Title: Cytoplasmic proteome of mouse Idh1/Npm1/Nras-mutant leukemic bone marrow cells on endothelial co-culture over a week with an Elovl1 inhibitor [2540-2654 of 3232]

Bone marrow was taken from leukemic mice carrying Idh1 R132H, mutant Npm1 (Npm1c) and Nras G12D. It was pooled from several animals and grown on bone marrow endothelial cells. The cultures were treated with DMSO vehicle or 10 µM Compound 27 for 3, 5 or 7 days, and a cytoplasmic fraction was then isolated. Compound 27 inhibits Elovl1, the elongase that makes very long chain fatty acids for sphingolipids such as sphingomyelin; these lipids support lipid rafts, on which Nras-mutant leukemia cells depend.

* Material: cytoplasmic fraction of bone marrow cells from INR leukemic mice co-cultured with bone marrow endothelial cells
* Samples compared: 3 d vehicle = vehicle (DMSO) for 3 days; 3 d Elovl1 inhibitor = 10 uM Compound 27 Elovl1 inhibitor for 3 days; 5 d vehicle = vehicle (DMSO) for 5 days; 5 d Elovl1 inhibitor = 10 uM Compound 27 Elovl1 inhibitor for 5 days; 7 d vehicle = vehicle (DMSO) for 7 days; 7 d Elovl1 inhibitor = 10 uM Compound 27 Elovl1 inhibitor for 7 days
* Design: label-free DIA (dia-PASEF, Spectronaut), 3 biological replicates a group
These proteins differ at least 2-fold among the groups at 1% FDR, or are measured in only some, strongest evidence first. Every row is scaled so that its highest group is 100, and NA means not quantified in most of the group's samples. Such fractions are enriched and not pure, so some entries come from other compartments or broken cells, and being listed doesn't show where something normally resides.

* Rnpc3, RNA-binding region-containing protein 3	3 d vehicle = 100, 3 d Elovl1 inhibitor = 78, 5 d vehicle = 78, 5 d Elovl1 inhibitor = 48, 7 d vehicle = 58, 7 d Elovl1 inhibitor = 48
* P4ha1, Prolyl 4-hydroxylase subunit alpha-1	3 d vehicle = 42, 3 d Elovl1 inhibitor = 64, 5 d vehicle = 65, 5 d Elovl1 inhibitor = 91, 7 d vehicle = 54, 7 d Elovl1 inhibitor = 100
* Rsrp1, Arginine/serine-rich protein 1	3 d vehicle = 100, 3 d Elovl1 inhibitor = 76, 5 d vehicle = 86, 5 d Elovl1 inhibitor = 58, 7 d vehicle = 100, 7 d Elovl1 inhibitor = 49
* Mrpl40, Large ribosomal subunit protein mL40	3 d vehicle = 72, 3 d Elovl1 inhibitor = 96, 5 d vehicle = 92, 5 d Elovl1 inhibitor = 100, 7 d vehicle = 37, 7 d Elovl1 inhibitor = 71
* Dysf, Dysferlin	3 d vehicle = 75, 3 d Elovl1 inhibitor = 100, 5 d vehicle = 48, 5 d Elovl1 inhibitor = 70, 7 d vehicle = 35, 7 d Elovl1 inhibitor = 58
* Idh3a, Isocitrate dehydrogenase [NAD] subunit alpha, mitochondrial	3 d vehicle = 78, 3 d Elovl1 inhibitor = 99, 5 d vehicle = 100, 5 d Elovl1 inhibitor = 48, 7 d vehicle = 31, 7 d Elovl1 inhibitor = 53
* Rbmxl1, RNA binding motif protein, X-linked-like-1	3 d vehicle = 100, 3 d Elovl1 inhibitor = 92, 5 d vehicle = 50, 5 d Elovl1 inhibitor = 45, 7 d vehicle = 58, 7 d Elovl1 inhibitor = 54
* Sec11a, Signal peptidase complex catalytic subunit SEC11A	3 d vehicle = 28, 3 d Elovl1 inhibitor = 83, 5 d vehicle = 34, 5 d Elovl1 inhibitor = 57, 7 d vehicle = 34, 7 d Elovl1 inhibitor = 100
* Slc25a5, ADP/ATP translocase 2	3 d vehicle = 31, 3 d Elovl1 inhibitor = 85, 5 d vehicle = 31, 5 d Elovl1 inhibitor = 46, 7 d vehicle = 27, 7 d Elovl1 inhibitor = 100
* Clns1a, Methylosome subunit pICln	3 d vehicle = 100, 3 d Elovl1 inhibitor = 81, 5 d vehicle = 80, 5 d Elovl1 inhibitor = 69, 7 d vehicle = 69, 7 d Elovl1 inhibitor = 50
* Immt, MICOS complex subunit Mic60	3 d vehicle = 28, 3 d Elovl1 inhibitor = 77, 5 d vehicle = 30, 5 d Elovl1 inhibitor = 48, 7 d vehicle = 23, 7 d Elovl1 inhibitor = 100
* Ahdc1, Transcription factor Gibbin	3 d vehicle = 100, 3 d Elovl1 inhibitor = 91, 5 d vehicle = 39, 5 d Elovl1 inhibitor = 37, 7 d vehicle = 52, 7 d Elovl1 inhibitor = 42
* Dnttip2, Deoxynucleotidyltransferase terminal-interacting protein 2	3 d vehicle = 100, 3 d Elovl1 inhibitor = 99, 5 d vehicle = 71, 5 d Elovl1 inhibitor = 64, 7 d vehicle = 52, 7 d Elovl1 inhibitor = 47
* Ube2g2, Ubiquitin-conjugating enzyme E2 G2	3 d vehicle = 45, 3 d Elovl1 inhibitor = 68, 5 d vehicle = 56, 5 d Elovl1 inhibitor = 76, 7 d vehicle = 71, 7 d Elovl1 inhibitor = 100
* Dcaf17, DDB1- and CUL4-associated factor 17	3 d vehicle = 87, 3 d Elovl1 inhibitor = 56, 5 d vehicle = 100, 5 d Elovl1 inhibitor = 44, 7 d vehicle = 81, 7 d Elovl1 inhibitor = 55
* Tsc22d1, TSC22 domain family protein 1	3 d vehicle = 69, 3 d Elovl1 inhibitor = 45, 5 d vehicle = 54, 5 d Elovl1 inhibitor = 86, 7 d vehicle = 67, 7 d Elovl1 inhibitor = 100
* Atp5pf, ATP synthase peripheral stalk subunit F6, mitochondrial	3 d vehicle = 29, 3 d Elovl1 inhibitor = 58, 5 d vehicle = 30, 5 d Elovl1 inhibitor = 43, 7 d vehicle = 26, 7 d Elovl1 inhibitor = 100
* Mcm3ap, Germinal-center associated nuclear protein	3 d vehicle = 100, 3 d Elovl1 inhibitor = 95, 5 d vehicle = 73, 5 d Elovl1 inhibitor = 69, 7 d vehicle = 55, 7 d Elovl1 inhibitor = 49
* Foxc2, Forkhead box protein C2	3 d vehicle = 51, 3 d Elovl1 inhibitor = 100, 5 d vehicle = 33, 5 d Elovl1 inhibitor = 62, 7 d vehicle = 35, 7 d Elovl1 inhibitor = 39
* Me2, NAD-dependent malic enzyme, mitochondrial	3 d vehicle = 57, 3 d Elovl1 inhibitor = 71, 5 d vehicle = 100, 5 d Elovl1 inhibitor = 62, 7 d vehicle = 35, 7 d Elovl1 inhibitor = 55
* Imp4, U3 small nucleolar ribonucleoprotein protein IMP4	3 d vehicle = 100, 3 d Elovl1 inhibitor = 96, 5 d vehicle = 69, 5 d Elovl1 inhibitor = 49, 7 d vehicle = 52, 7 d Elovl1 inhibitor = 47
* Ero1b, ERO1-like protein beta	3 d vehicle = 43, 3 d Elovl1 inhibitor = 73, 5 d vehicle = 76, 5 d Elovl1 inhibitor = 98, 7 d vehicle = 78, 7 d Elovl1 inhibitor = 100
* Gdpd1, Lysophospholipase D GDPD1	3 d vehicle = 54, 3 d Elovl1 inhibitor = 72, 5 d vehicle = 33, 5 d Elovl1 inhibitor = 70, 7 d vehicle = 38, 7 d Elovl1 inhibitor = 100
* Angptl2, Angiopoietin-related protein 2	3 d vehicle = 34, 3 d Elovl1 inhibitor = 73, 5 d vehicle = 40, 5 d Elovl1 inhibitor = 53, 7 d vehicle = 39, 7 d Elovl1 inhibitor = 100
* Gabpb2, GA-binding protein subunit beta-2	3 d vehicle = 100, 3 d Elovl1 inhibitor = 76, 5 d vehicle = 74, 5 d Elovl1 inhibitor = 65, 7 d vehicle = 57, 7 d Elovl1 inhibitor = 49
* Sp1, Transcription factor Sp1	3 d vehicle = 100, 3 d Elovl1 inhibitor = 40, 5 d vehicle = 60, 5 d Elovl1 inhibitor = 46, 7 d vehicle = 35, 7 d Elovl1 inhibitor = 29
* Tmx3, Protein disulfide-isomerase TMX3	3 d vehicle = 43, 3 d Elovl1 inhibitor = 83, 5 d vehicle = 36, 5 d Elovl1 inhibitor = 63, 7 d vehicle = 43, 7 d Elovl1 inhibitor = 100
* Zgrf1, 5'-3' DNA helicase ZGRF1	3 d vehicle = 100, 3 d Elovl1 inhibitor = 64, 5 d vehicle = 48, 5 d Elovl1 inhibitor = 32, 7 d vehicle = NA, 7 d Elovl1 inhibitor = NA
* Mak16, Protein MAK16 homolog	3 d vehicle = 100, 3 d Elovl1 inhibitor = 90, 5 d vehicle = 76, 5 d Elovl1 inhibitor = 45, 7 d vehicle = 59, 7 d Elovl1 inhibitor = 56
* Zbtb11, Zinc finger and BTB domain-containing protein 11	3 d vehicle = 100, 3 d Elovl1 inhibitor = 88, 5 d vehicle = 50, 5 d Elovl1 inhibitor = 58, 7 d vehicle = 29, 7 d Elovl1 inhibitor = 34
* Fuca1, Tissue alpha-L-fucosidase	3 d vehicle = 85, 3 d Elovl1 inhibitor = 96, 5 d vehicle = 100, 5 d Elovl1 inhibitor = 70, 7 d vehicle = 77, 7 d Elovl1 inhibitor = 47
* Man2a1, Alpha-mannosidase 2	3 d vehicle = 42, 3 d Elovl1 inhibitor = 58, 5 d vehicle = 51, 5 d Elovl1 inhibitor = 80, 7 d vehicle = 73, 7 d Elovl1 inhibitor = 100
* Igtp, Immunity-related GTPase family M protein 3	3 d vehicle = 37, 3 d Elovl1 inhibitor = 71, 5 d vehicle = 41, 5 d Elovl1 inhibitor = 75, 7 d vehicle = 62, 7 d Elovl1 inhibitor = 100
* Bpgm, Bisphosphoglycerate mutase	3 d vehicle = 60, 3 d Elovl1 inhibitor = 49, 5 d vehicle = 84, 5 d Elovl1 inhibitor = 64, 7 d vehicle = 100, 7 d Elovl1 inhibitor = 89
* Tspan3, Tetraspanin-3	3 d vehicle = 57, 3 d Elovl1 inhibitor = 58, 5 d vehicle = 47, 5 d Elovl1 inhibitor = 94, 7 d vehicle = 73, 7 d Elovl1 inhibitor = 100
* Ing4, Inhibitor of growth protein 4	3 d vehicle = 100, 3 d Elovl1 inhibitor = 77, 5 d vehicle = 56, 5 d Elovl1 inhibitor = 52, 7 d vehicle = 50, 7 d Elovl1 inhibitor = 46
* Gng12, Guanine nucleotide-binding protein G(I)/G(S)/G(O) subunit gamma-12	3 d vehicle = 83, 3 d Elovl1 inhibitor = 49, 5 d vehicle = 100, 5 d Elovl1 inhibitor = 64, 7 d vehicle = 92, 7 d Elovl1 inhibitor = 66
* Cdkn2aip, CDKN2A-interacting protein	3 d vehicle = 100, 3 d Elovl1 inhibitor = 70, 5 d vehicle = 82, 5 d Elovl1 inhibitor = 43, 7 d vehicle = 81, 7 d Elovl1 inhibitor = 51
* Coq9, Ubiquinone biosynthesis protein COQ9, mitochondrial	3 d vehicle = 55, 3 d Elovl1 inhibitor = 62, 5 d vehicle = 100, 5 d Elovl1 inhibitor = 46, 7 d vehicle = 35, 7 d Elovl1 inhibitor = 38
* Washc2, WASH complex subunit 2	3 d vehicle = 64, 3 d Elovl1 inhibitor = 50, 5 d vehicle = 65, 5 d Elovl1 inhibitor = 69, 7 d vehicle = 100, 7 d Elovl1 inhibitor = 83
* Nkap, NF-kappa-B-activating protein	3 d vehicle = 100, 3 d Elovl1 inhibitor = 94, 5 d vehicle = 67, 5 d Elovl1 inhibitor = 65, 7 d vehicle = 50, 7 d Elovl1 inhibitor = 46
* Cdc42ep1, Cdc42 effector protein 1	3 d vehicle = 71, 3 d Elovl1 inhibitor = 99, 5 d vehicle = 53, 5 d Elovl1 inhibitor = 100, 7 d vehicle = 41, 7 d Elovl1 inhibitor = 70
* Wdr45b, WD repeat domain phosphoinositide-interacting protein 3	3 d vehicle = 100, 3 d Elovl1 inhibitor = 69, 5 d vehicle = 85, 5 d Elovl1 inhibitor = 54, 7 d vehicle = 97, 7 d Elovl1 inhibitor = 50
* Slc25a12, Electrogenic aspartate/glutamate antiporter SLC25A12, mitochondrial	3 d vehicle = 31, 3 d Elovl1 inhibitor = 82, 5 d vehicle = 32, 5 d Elovl1 inhibitor = 55, 7 d vehicle = 26, 7 d Elovl1 inhibitor = 100
* Rcl1, RNA 3'-terminal phosphate cyclase-like protein	3 d vehicle = 100, 3 d Elovl1 inhibitor = 84, 5 d vehicle = 65, 5 d Elovl1 inhibitor = 44, 7 d vehicle = 47, 7 d Elovl1 inhibitor = 53
* Pak1, Serine/threonine-protein kinase PAK 1	3 d vehicle = 100, 3 d Elovl1 inhibitor = 83, 5 d vehicle = 76, 5 d Elovl1 inhibitor = 54, 7 d vehicle = 66, 7 d Elovl1 inhibitor = 44
* Cadm1, Cell adhesion molecule 1	3 d vehicle = NA, 3 d Elovl1 inhibitor = 39, 5 d vehicle = NA, 5 d Elovl1 inhibitor = 100, 7 d vehicle = NA, 7 d Elovl1 inhibitor = 87
* Pkp4, Plakophilin-4	3 d vehicle = 48, 3 d Elovl1 inhibitor = 74, 5 d vehicle = 46, 5 d Elovl1 inhibitor = 65, 7 d vehicle = 25, 7 d Elovl1 inhibitor = 100
* Faap24, Fanconi anemia core complex-associated protein 24	3 d vehicle = 100, 3 d Elovl1 inhibitor = 99, 5 d vehicle = 39, 5 d Elovl1 inhibitor = 65, 7 d vehicle = 49, 7 d Elovl1 inhibitor = 34
* Ndufs2, NADH dehydrogenase [ubiquinone] iron-sulfur protein 2, mitochondrial	3 d vehicle = 34, 3 d Elovl1 inhibitor = 90, 5 d vehicle = 32, 5 d Elovl1 inhibitor = 57, 7 d vehicle = 23, 7 d Elovl1 inhibitor = 100
* Cdca5, Sororin	3 d vehicle = 95, 3 d Elovl1 inhibitor = 100, 5 d vehicle = 46, 5 d Elovl1 inhibitor = 53, 7 d vehicle = NA, 7 d Elovl1 inhibitor = NA
* Ddt, D-dopachrome decarboxylase	3 d vehicle = 59, 3 d Elovl1 inhibitor = 48, 5 d vehicle = 65, 5 d Elovl1 inhibitor = 68, 7 d vehicle = 68, 7 d Elovl1 inhibitor = 100
* Ylpm1, YLP motif-containing protein 1	3 d vehicle = 100, 3 d Elovl1 inhibitor = 90, 5 d vehicle = 73, 5 d Elovl1 inhibitor = 54, 7 d vehicle = 49, 7 d Elovl1 inhibitor = 49
* Cntln, Centlein	3 d vehicle = 100, 3 d Elovl1 inhibitor = 77, 5 d vehicle = 74, 5 d Elovl1 inhibitor = 54, 7 d vehicle = 37, 7 d Elovl1 inhibitor = 45
* Ppp6r2, Serine/threonine-protein phosphatase 6 regulatory subunit 2	3 d vehicle = 58, 3 d Elovl1 inhibitor = 44, 5 d vehicle = 80, 5 d Elovl1 inhibitor = 73, 7 d vehicle = 80, 7 d Elovl1 inhibitor = 100
* Med7, Mediator of RNA polymerase II transcription subunit 7	3 d vehicle = 100, 3 d Elovl1 inhibitor = 92, 5 d vehicle = 64, 5 d Elovl1 inhibitor = 52, 7 d vehicle = 61, 7 d Elovl1 inhibitor = 39
* Kank2, KN motif and ankyrin repeat domain-containing protein 2	3 d vehicle = 90, 3 d Elovl1 inhibitor = 100, 5 d vehicle = 54, 5 d Elovl1 inhibitor = 81, 7 d vehicle = 48, 7 d Elovl1 inhibitor = 62
* Cbr3, Carbonyl reductase [NADPH] 3	3 d vehicle = 44, 3 d Elovl1 inhibitor = 40, 5 d vehicle = 48, 5 d Elovl1 inhibitor = 65, 7 d vehicle = 57, 7 d Elovl1 inhibitor = 100
* Mcfd2, Multiple coagulation factor deficiency protein 2 homolog	3 d vehicle = 50, 3 d Elovl1 inhibitor = 88, 5 d vehicle = 75, 5 d Elovl1 inhibitor = 100, 7 d vehicle = 71, 7 d Elovl1 inhibitor = 43
* Utp11, Probable U3 small nucleolar RNA-associated protein 11	3 d vehicle = 61, 3 d Elovl1 inhibitor = 57, 5 d vehicle = 40, 5 d Elovl1 inhibitor = 30, 7 d vehicle = 63, 7 d Elovl1 inhibitor = 100
* Oxsm, 3-oxoacyl-[acyl-carrier-protein] synthase, mitochondrial	3 d vehicle = 69, 3 d Elovl1 inhibitor = 98, 5 d vehicle = 100, 5 d Elovl1 inhibitor = 62, 7 d vehicle = 35, 7 d Elovl1 inhibitor = 64
* Nudt8, Mitochondrial coenzyme A diphosphatase NUDT8	3 d vehicle = 47, 3 d Elovl1 inhibitor = 54, 5 d vehicle = 100, 5 d Elovl1 inhibitor = 39, 7 d vehicle = 28, 7 d Elovl1 inhibitor = 41
* Utp14b, U3 small nucleolar RNA-associated protein 14 homolog B	3 d vehicle = 100, 3 d Elovl1 inhibitor = 82, 5 d vehicle = 52, 5 d Elovl1 inhibitor = 45, 7 d vehicle = 36, 7 d Elovl1 inhibitor = 38
* Emc10, ER membrane protein complex subunit 10	3 d vehicle = 55, 3 d Elovl1 inhibitor = 70, 5 d vehicle = 31, 5 d Elovl1 inhibitor = 61, 7 d vehicle = 54, 7 d Elovl1 inhibitor = 100
* Ttbk2, Tau-tubulin kinase 2	3 d vehicle = 44, 3 d Elovl1 inhibitor = 26, 5 d vehicle = 58, 5 d Elovl1 inhibitor = 27, 7 d vehicle = 100, 7 d Elovl1 inhibitor = NA
* Ints6, Integrator complex subunit 6	3 d vehicle = 85, 3 d Elovl1 inhibitor = 70, 5 d vehicle = 100, 5 d Elovl1 inhibitor = 52, 7 d vehicle = 67, 7 d Elovl1 inhibitor = 47
* Glud1, Glutamate dehydrogenase 1, mitochondrial	3 d vehicle = 46, 3 d Elovl1 inhibitor = 65, 5 d vehicle = 100, 5 d Elovl1 inhibitor = 100, 7 d vehicle = 66, 7 d Elovl1 inhibitor = 64
* Gpatch1, G patch domain-containing protein 1	3 d vehicle = 100, 3 d Elovl1 inhibitor = 65, 5 d vehicle = 67, 5 d Elovl1 inhibitor = 50, 7 d vehicle = 58, 7 d Elovl1 inhibitor = 39
* Isoc2a, Isochorismatase domain-containing protein 2A	3 d vehicle = 47, 3 d Elovl1 inhibitor = 64, 5 d vehicle = 100, 5 d Elovl1 inhibitor = 74, 7 d vehicle = 68, 7 d Elovl1 inhibitor = 41
* Scaf1, Splicing factor, arginine/serine-rich 19	3 d vehicle = 100, 3 d Elovl1 inhibitor = 95, 5 d vehicle = 91, 5 d Elovl1 inhibitor = 62, 7 d vehicle = 60, 7 d Elovl1 inhibitor = 49
* Chmp1b1, Charged multivesicular body protein 1B1	3 d vehicle = 61, 3 d Elovl1 inhibitor = 44, 5 d vehicle = 65, 5 d Elovl1 inhibitor = 63, 7 d vehicle = 79, 7 d Elovl1 inhibitor = 100
* Siglec12, Sialic acid-binding Ig-like lectin 12	3 d vehicle = NA, 3 d Elovl1 inhibitor = 36, 5 d vehicle = 54, 5 d Elovl1 inhibitor = 85, 7 d vehicle = 91, 7 d Elovl1 inhibitor = 100
* Hba, Hemoglobin subunit alpha	3 d vehicle = 72, 3 d Elovl1 inhibitor = 100, 5 d vehicle = 25, 5 d Elovl1 inhibitor = 51, 7 d vehicle = NA, 7 d Elovl1 inhibitor = 81
* Endod1, Endonuclease domain-containing 1 protein	3 d vehicle = 65, 3 d Elovl1 inhibitor = 93, 5 d vehicle = 42, 5 d Elovl1 inhibitor = 87, 7 d vehicle = 46, 7 d Elovl1 inhibitor = 100
* Acadl, Long-chain specific acyl-CoA dehydrogenase, mitochondrial	3 d vehicle = 85, 3 d Elovl1 inhibitor = 100, 5 d vehicle = 85, 5 d Elovl1 inhibitor = 76, 7 d vehicle = 35, 7 d Elovl1 inhibitor = 62
* Bmi1, Polycomb complex protein BMI-1	3 d vehicle = 100, 3 d Elovl1 inhibitor = 92, 5 d vehicle = 65, 5 d Elovl1 inhibitor = 77, 7 d vehicle = 48, 7 d Elovl1 inhibitor = 63
* Mpp2, MAGUK p55 subfamily member 2	3 d vehicle = NA, 3 d Elovl1 inhibitor = 28, 5 d vehicle = NA, 5 d Elovl1 inhibitor = 78, 7 d vehicle = NA, 7 d Elovl1 inhibitor = 100
* Rpain, RPA-interacting protein	3 d vehicle = 100, 3 d Elovl1 inhibitor = 60, 5 d vehicle = 89, 5 d Elovl1 inhibitor = 47, 7 d vehicle = 56, 7 d Elovl1 inhibitor = 37
* Eif4ebp2, Eukaryotic translation initiation factor 4E-binding protein 2	3 d vehicle = 100, 3 d Elovl1 inhibitor = 60, 5 d vehicle = 81, 5 d Elovl1 inhibitor = 56, 7 d vehicle = 76, 7 d Elovl1 inhibitor = 41
* Paxip1, PAX-interacting protein 1	3 d vehicle = 100, 3 d Elovl1 inhibitor = 70, 5 d vehicle = 70, 5 d Elovl1 inhibitor = 54, 7 d vehicle = 45, 7 d Elovl1 inhibitor = 44
* Zbed3, Zinc finger BED domain-containing protein 3	3 d vehicle = 100, 3 d Elovl1 inhibitor = 73, 5 d vehicle = 85, 5 d Elovl1 inhibitor = 61, 7 d vehicle = 59, 7 d Elovl1 inhibitor = 48
* Cd44, CD44 antigen	3 d vehicle = 48, 3 d Elovl1 inhibitor = 48, 5 d vehicle = 74, 5 d Elovl1 inhibitor = 84, 7 d vehicle = 89, 7 d Elovl1 inhibitor = 100
* H6pd, GDH/6PGL endoplasmic bifunctional protein	3 d vehicle = 48, 3 d Elovl1 inhibitor = 74, 5 d vehicle = 86, 5 d Elovl1 inhibitor = 98, 7 d vehicle = 100, 7 d Elovl1 inhibitor = 83
* Uqcrb, Cytochrome b-c1 complex subunit 7	3 d vehicle = 33, 3 d Elovl1 inhibitor = 75, 5 d vehicle = 30, 5 d Elovl1 inhibitor = 52, 7 d vehicle = 36, 7 d Elovl1 inhibitor = 100
* Tmem59, Transmembrane protein 59	3 d vehicle = 67, 3 d Elovl1 inhibitor = 100, 5 d vehicle = 44, 5 d Elovl1 inhibitor = 89, 7 d vehicle = 38, 7 d Elovl1 inhibitor = 85
* Vapb, Vesicle-associated membrane protein-associated protein B	3 d vehicle = 57, 3 d Elovl1 inhibitor = 76, 5 d vehicle = 43, 5 d Elovl1 inhibitor = 75, 7 d vehicle = 45, 7 d Elovl1 inhibitor = 100
* Stam, Signal transducing adapter molecule 1	3 d vehicle = 100, 3 d Elovl1 inhibitor = 62, 5 d vehicle = 89, 5 d Elovl1 inhibitor = 49, 7 d vehicle = 89, 7 d Elovl1 inhibitor = 51
* Ppm1m, Protein phosphatase 1M	3 d vehicle = 100, 3 d Elovl1 inhibitor = 97, 5 d vehicle = 90, 5 d Elovl1 inhibitor = 91, 7 d vehicle = 67, 7 d Elovl1 inhibitor = 49
* Ikbip, Inhibitor of nuclear factor kappa-B kinase-interacting protein	3 d vehicle = 38, 3 d Elovl1 inhibitor = 92, 5 d vehicle = 29, 5 d Elovl1 inhibitor = 69, 7 d vehicle = 40, 7 d Elovl1 inhibitor = 100
* Ankrd10, Ankyrin repeat domain-containing protein 10	3 d vehicle = 100, 3 d Elovl1 inhibitor = 79, 5 d vehicle = 52, 5 d Elovl1 inhibitor = 46, 7 d vehicle = 44, 7 d Elovl1 inhibitor = 43
* Calr, Calreticulin	3 d vehicle = 48, 3 d Elovl1 inhibitor = 80, 5 d vehicle = 72, 5 d Elovl1 inhibitor = 100, 7 d vehicle = 62, 7 d Elovl1 inhibitor = 80
* Mtx2, Metaxin-2	3 d vehicle = 29, 3 d Elovl1 inhibitor = 45, 5 d vehicle = 43, 5 d Elovl1 inhibitor = 55, 7 d vehicle = 75, 7 d Elovl1 inhibitor = 100
* Polr1h, DNA-directed RNA polymerase I subunit RPA12	3 d vehicle = 100, 3 d Elovl1 inhibitor = 83, 5 d vehicle = 56, 5 d Elovl1 inhibitor = 55, 7 d vehicle = 40, 7 d Elovl1 inhibitor = 38
* Thap4, Peroxynitrite isomerase THAP4	3 d vehicle = 100, 3 d Elovl1 inhibitor = 95, 5 d vehicle = 93, 5 d Elovl1 inhibitor = 68, 7 d vehicle = 70, 7 d Elovl1 inhibitor = 32
* Degs1, Sphingolipid delta(4)-desaturase DES1	3 d vehicle = 52, 3 d Elovl1 inhibitor = 72, 5 d vehicle = 34, 5 d Elovl1 inhibitor = 69, 7 d vehicle = 45, 7 d Elovl1 inhibitor = 100
* E2f3, Transcription factor E2F3	3 d vehicle = 100, 3 d Elovl1 inhibitor = 91, 5 d vehicle = 41, 5 d Elovl1 inhibitor = 45, 7 d vehicle = NA, 7 d Elovl1 inhibitor = 30
* Znf654, Zinc finger protein 654	3 d vehicle = 100, 3 d Elovl1 inhibitor = 91, 5 d vehicle = 74, 5 d Elovl1 inhibitor = 57, 7 d vehicle = 57, 7 d Elovl1 inhibitor = 48
* Ints8, Integrator complex subunit 8	3 d vehicle = 81, 3 d Elovl1 inhibitor = 81, 5 d vehicle = 100, 5 d Elovl1 inhibitor = 52, 7 d vehicle = 81, 7 d Elovl1 inhibitor = 41
* Adpgk, ADP-dependent glucokinase	3 d vehicle = 41, 3 d Elovl1 inhibitor = 96, 5 d vehicle = 44, 5 d Elovl1 inhibitor = 88, 7 d vehicle = 35, 7 d Elovl1 inhibitor = 100
* Tnik, Traf2 and NCK-interacting protein kinase	3 d vehicle = 100, 3 d Elovl1 inhibitor = 72, 5 d vehicle = 81, 5 d Elovl1 inhibitor = 38, 7 d vehicle = 52, 7 d Elovl1 inhibitor = NA
* Iftap, Intraflagellar transport-associated protein	3 d vehicle = 100, 3 d Elovl1 inhibitor = 70, 5 d vehicle = 82, 5 d Elovl1 inhibitor = 63, 7 d vehicle = 67, 7 d Elovl1 inhibitor = 43
* Mus81, Structure-specific endonuclease subunit MUS81	3 d vehicle = 100, 3 d Elovl1 inhibitor = 81, 5 d vehicle = 85, 5 d Elovl1 inhibitor = 67, 7 d vehicle = 57, 7 d Elovl1 inhibitor = 45
* Snrpb2, U2 small nuclear ribonucleoprotein B''	3 d vehicle = 100, 3 d Elovl1 inhibitor = 72, 5 d vehicle = 86, 5 d Elovl1 inhibitor = 54, 7 d vehicle = 63, 7 d Elovl1 inhibitor = 44
* Ints1, Integrator complex subunit 1	3 d vehicle = 94, 3 d Elovl1 inhibitor = 85, 5 d vehicle = 100, 5 d Elovl1 inhibitor = 49, 7 d vehicle = 68, 7 d Elovl1 inhibitor = 48
* Fahd2a, Oxaloacetate tautomerase Fahd2a, mitochondrial	3 d vehicle = 54, 3 d Elovl1 inhibitor = 53, 5 d vehicle = 100, 5 d Elovl1 inhibitor = 46, 7 d vehicle = 65, 7 d Elovl1 inhibitor = 48
* Wdr62, WD repeat-containing protein 62	3 d vehicle = 85, 3 d Elovl1 inhibitor = 100, 5 d vehicle = 56, 5 d Elovl1 inhibitor = 95, 7 d vehicle = 46, 7 d Elovl1 inhibitor = 61
* Kmt5b, Histone-lysine N-methyltransferase KMT5B	3 d vehicle = 95, 3 d Elovl1 inhibitor = 100, 5 d vehicle = 37, 5 d Elovl1 inhibitor = 47, 7 d vehicle = NA, 7 d Elovl1 inhibitor = NA
* Atp2a2, Sarcoplasmic/endoplasmic reticulum calcium ATPase 2	3 d vehicle = 47, 3 d Elovl1 inhibitor = 94, 5 d vehicle = 36, 5 d Elovl1 inhibitor = 69, 7 d vehicle = 36, 7 d Elovl1 inhibitor = 100
* Srbd1, S1 RNA-binding domain-containing protein 1	3 d vehicle = 100, 3 d Elovl1 inhibitor = 87, 5 d vehicle = 100, 5 d Elovl1 inhibitor = 53, 7 d vehicle = 70, 7 d Elovl1 inhibitor = 47
* Atp5f1a, ATP synthase F(1) complex subunit alpha, mitochondrial	3 d vehicle = 34, 3 d Elovl1 inhibitor = 80, 5 d vehicle = 40, 5 d Elovl1 inhibitor = 47, 7 d vehicle = 25, 7 d Elovl1 inhibitor = 100
* Med1, Mediator of RNA polymerase II transcription subunit 1	3 d vehicle = 100, 3 d Elovl1 inhibitor = 85, 5 d vehicle = 90, 5 d Elovl1 inhibitor = 59, 7 d vehicle = 58, 7 d Elovl1 inhibitor = 50
* Slc43a2, Large neutral amino acids transporter small subunit 4	3 d vehicle = 43, 3 d Elovl1 inhibitor = 56, 5 d vehicle = 56, 5 d Elovl1 inhibitor = 99, 7 d vehicle = 88, 7 d Elovl1 inhibitor = 100
* Sinhcaf, SIN3-HDAC complex-associated factor	3 d vehicle = 100, 3 d Elovl1 inhibitor = 76, 5 d vehicle = 62, 5 d Elovl1 inhibitor = 71, 7 d vehicle = 38, 7 d Elovl1 inhibitor = NA
* Man2b2, Epididymis-specific alpha-mannosidase	3 d vehicle = 48, 3 d Elovl1 inhibitor = 74, 5 d vehicle = 71, 5 d Elovl1 inhibitor = 98, 7 d vehicle = 80, 7 d Elovl1 inhibitor = 100
* Rasal1, RasGAP-activating-like protein 1	3 d vehicle = 100, 3 d Elovl1 inhibitor = 77, 5 d vehicle = 60, 5 d Elovl1 inhibitor = 50, 7 d vehicle = 44, 7 d Elovl1 inhibitor = 43